== Host faecal proteome of mice fed a control diet, a high-fat diet, or a high-fat diet with 2'-fucosyllactose ==

Faeces were collected from mice kept on a control diet, a high-fat diet, or a high-fat diet supplemented with 2'-fucosyllactose (2'FL). 2'FL is the most abundant human milk oligosaccharide; the host cannot digest it, so it reaches the colon, where gut bacteria ferment it. Proteins were identified against mouse sequences plus bacterial fucosidases, sialidases, galactosidases and hexosaminidases, the enzymes that break down mucin glycans. The host proteins in stool come mostly from pancreatic and intestinal secretions and from shed gut epithelium.

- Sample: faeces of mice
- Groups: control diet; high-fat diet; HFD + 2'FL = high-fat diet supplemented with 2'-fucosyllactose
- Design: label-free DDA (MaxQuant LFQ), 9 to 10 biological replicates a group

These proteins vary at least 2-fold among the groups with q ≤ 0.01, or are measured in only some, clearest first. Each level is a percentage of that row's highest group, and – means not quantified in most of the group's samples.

{"Gene": "Ace", "Protein name": "Angiotensin-converting enzyme", "control diet": 1, "high-fat diet": 100, "HFD + 2'FL": 2}
{"Gene": "Prss2", "Protein name": "Anionic trypsin-2", "control diet": 3, "high-fat diet": 100, "HFD + 2'FL": 5}
{"Gene": "Adh6a", "Protein name": "Alcohol dehydrogenase 6A (class V)", "control diet": 10, "high-fat diet": 100, "HFD + 2'FL": 12}
{"Gene": "Actg1", "Protein name": "Actin, cytoplasmic 2", "control diet": 100, "high-fat diet": 10, "HFD + 2'FL": 80}
{"Gene": "Mptx2", "Protein name": "Pentraxin family member", "control diet": 100, "high-fat diet": 13, "HFD + 2'FL": 83}
{"Gene": "Sod1", "Protein name": "Superoxide dismutase [Cu-Zn]", "control diet": 5, "high-fat diet": 100, "HFD + 2'FL": 7}
{"Gene": "Mep1b", "Protein name": "Meprin A subunit beta", "control diet": 37, "high-fat diet": 100, "HFD + 2'FL": 13}
{"Gene": "Itln1/Itln1b", "Protein name": "Intelectin-1a", "control diet": 69, "high-fat diet": 9, "HFD + 2'FL": 100}
{"Gene": "Pla2g1b", "Protein name": "Phospholipase A2", "control diet": 23, "high-fat diet": 9, "HFD + 2'FL": 100}
{"Gene": "Naaladl1", "Protein name": "Aminopeptidase NAALADL1", "control diet": 23, "high-fat diet": 100, "HFD + 2'FL": 8}
{"Gene": "Cdhr5", "Protein name": "Cadherin-related family member 5", "control diet": 30, "high-fat diet": 100, "HFD + 2'FL": 19}
{"Gene": "Cela2a", "Protein name": "Chymotrypsin-like elastase family member 2A", "control diet": 54, "high-fat diet": 14, "HFD + 2'FL": 100}
{"Gene": "Lct", "Protein name": "Lactase/phlorizin hydrolase", "control diet": 100, "high-fat diet": 21, "HFD + 2'FL": 14}
{"Gene": "Calm3/Calm2/Calm1", "Protein name": "Calmodulin-3", "control diet": 43, "high-fat diet": 100, "HFD + 2'FL": 16}
{"Gene": "Alb", "Protein name": "Albumin", "control diet": 52, "high-fat diet": 7, "HFD + 2'FL": 100}
{"Gene": "Ldha", "Protein name": "L-lactate dehydrogenase A chain", "control diet": 72, "high-fat diet": 16, "HFD + 2'FL": 100}
{"Gene": "Ace2", "Protein name": "Angiotensin-converting enzyme 2", "control diet": 9, "high-fat diet": 100, "HFD + 2'FL": 7}
{"Gene": "Anpep", "Protein name": "Aminopeptidase N", "control diet": 18, "high-fat diet": 100, "HFD + 2'FL": 18}
{"Gene": "H2bc9/H2bc7/H2bc14/…", "Protein name": "Histone H2B type 1-H", "control diet": 22, "high-fat diet": 6, "HFD + 2'FL": 100}
{"Gene": "Lap3", "Protein name": "Cytosol aminopeptidase", "control diet": 21, "high-fat diet": 100, "HFD + 2'FL": 22}
{"Gene": "Cycs", "Protein name": "Cytochrome c, somatic", "control diet": 20, "high-fat diet": 17, "HFD + 2'FL": 100}
{"Gene": "Ighv1-26", "Protein name": "Ig heavy chain V region AC38 205.12", "control diet": 40, "high-fat diet": 100, "HFD + 2'FL": 22}
{"Gene": "Defa20", "Protein name": "Alpha-defensin 20", "control diet": 76, "high-fat diet": 19, "HFD + 2'FL": 100}
{"Gene": "Try5", "Protein name": "Trypsin-5", "control diet": 13, "high-fat diet": 100, "HFD + 2'FL": 18}
{"Gene": "Ctsb", "Protein name": "Cathepsin B", "control diet": 42, "high-fat diet": 100, "HFD + 2'FL": 34}
{"Gene": "Dmbt1", "Protein name": "Scavenger receptor cysteine-rich domain-containing protein DMBT1", "control diet": 26, "high-fat diet": 100, "HFD + 2'FL": 37}
{"Gene": "Dnpep", "Protein name": "Aspartyl aminopeptidase", "control diet": 68, "high-fat diet": 100, "HFD + 2'FL": 31}
{"Gene": "Cela3b", "Protein name": "Chymotrypsin-like elastase family member 3B", "control diet": 23, "high-fat diet": 100, "HFD + 2'FL": 17}
{"Gene": "Klk1", "Protein name": "Kallikrein-1", "control diet": 17, "high-fat diet": 100, "HFD + 2'FL": 47}
{"Gene": "Gpa33", "Protein name": "Cell surface A33 antigen", "control diet": 30, "high-fat diet": 57, "HFD + 2'FL": 100}
{"Gene": "Smpdl3b", "Protein name": "Acid sphingomyelinase-like phosphodiesterase 3b", "control diet": 100, "high-fat diet": 42, "HFD + 2'FL": 30}
{"Gene": "Vil1", "Protein name": "Villin-1", "control diet": 100, "high-fat diet": 26, "HFD + 2'FL": 62}
{"Gene": "Q91V76", "Protein name": "Ester hydrolase C11orf54 homolog", "control diet": 100, "high-fat diet": 28, "HFD + 2'FL": 48}
{"Gene": "Cdh17", "Protein name": "Cadherin-17", "control diet": 50, "high-fat diet": 100, "HFD + 2'FL": 28}
{"Gene": "Clps", "Protein name": "Colipase", "control diet": 30, "high-fat diet": 23, "HFD + 2'FL": 100}
{"Gene": "Mdh2", "Protein name": "Malate dehydrogenase, mitochondrial", "control diet": 96, "high-fat diet": 26, "HFD + 2'FL": 100}
{"Gene": "Spink1", "Protein name": "Serine protease inhibitor Kazal-type 1", "control diet": 26, "high-fat diet": 100, "HFD + 2'FL": 68}
{"Gene": "Ckmt1", "Protein name": "Creatine kinase U-type, mitochondrial", "control diet": 67, "high-fat diet": 33, "HFD + 2'FL": 100}
{"Gene": "Lypd8l", "Protein name": "EP1", "control diet": 100, "high-fat diet": 38, "HFD + 2'FL": 51}
{"Gene": "Anxa13", "Protein name": "Annexin A13", "control diet": 100, "high-fat diet": 24, "HFD + 2'FL": 52}
{"Gene": "Igkv6-17", "Protein name": "Immunoglobulin kappa chain variable 6-17", "control diet": 100, "high-fat diet": 67, "HFD + 2'FL": 26}
{"Gene": "Prss3b", "Protein name": "trypsin", "control diet": 33, "high-fat diet": 27, "HFD + 2'FL": 100}
{"Gene": "Anxa4", "Protein name": "Annexin A4", "control diet": 100, "high-fat diet": 29, "HFD + 2'FL": 62}
{"Gene": "Susd2", "Protein name": "Sushi domain-containing protein 2", "control diet": 32, "high-fat diet": 100, "HFD + 2'FL": 69}
{"Gene": "Aldoa", "Protein name": "Fructose-bisphosphate aldolase A", "control diet": 64, "high-fat diet": 36, "HFD + 2'FL": 100}
{"Gene": "Alpi", "Protein name": "Alkaline phosphatase", "control diet": 44, "high-fat diet": 94, "HFD + 2'FL": 100}
{"Gene": "Iap", "Protein name": "Intestinal-type alkaline phosphatase", "control diet": 38, "high-fat diet": 100, "HFD + 2'FL": 93}
{"Gene": "Gp2", "Protein name": "Pancreatic secretory granule membrane major glycoprotein GP2", "control diet": 46, "high-fat diet": 100, "HFD + 2'FL": 44}
{"Gene": "Ctrb1", "Protein name": "Chymotrypsinogen B", "control diet": 100, "high-fat diet": 44, "HFD + 2'FL": 98}

Pancreatic proteases (anionic trypsin-2, trypsin-5, elastase 3B) and brush-border peptidases (ACE, ACE2, aminopeptidase N, meprin beta) are highest in faeces from the high-fat group. Lactase is highest on the control diet. The control and high-fat diets differ in more than fat content, so not every difference between them can be attributed to fat alone.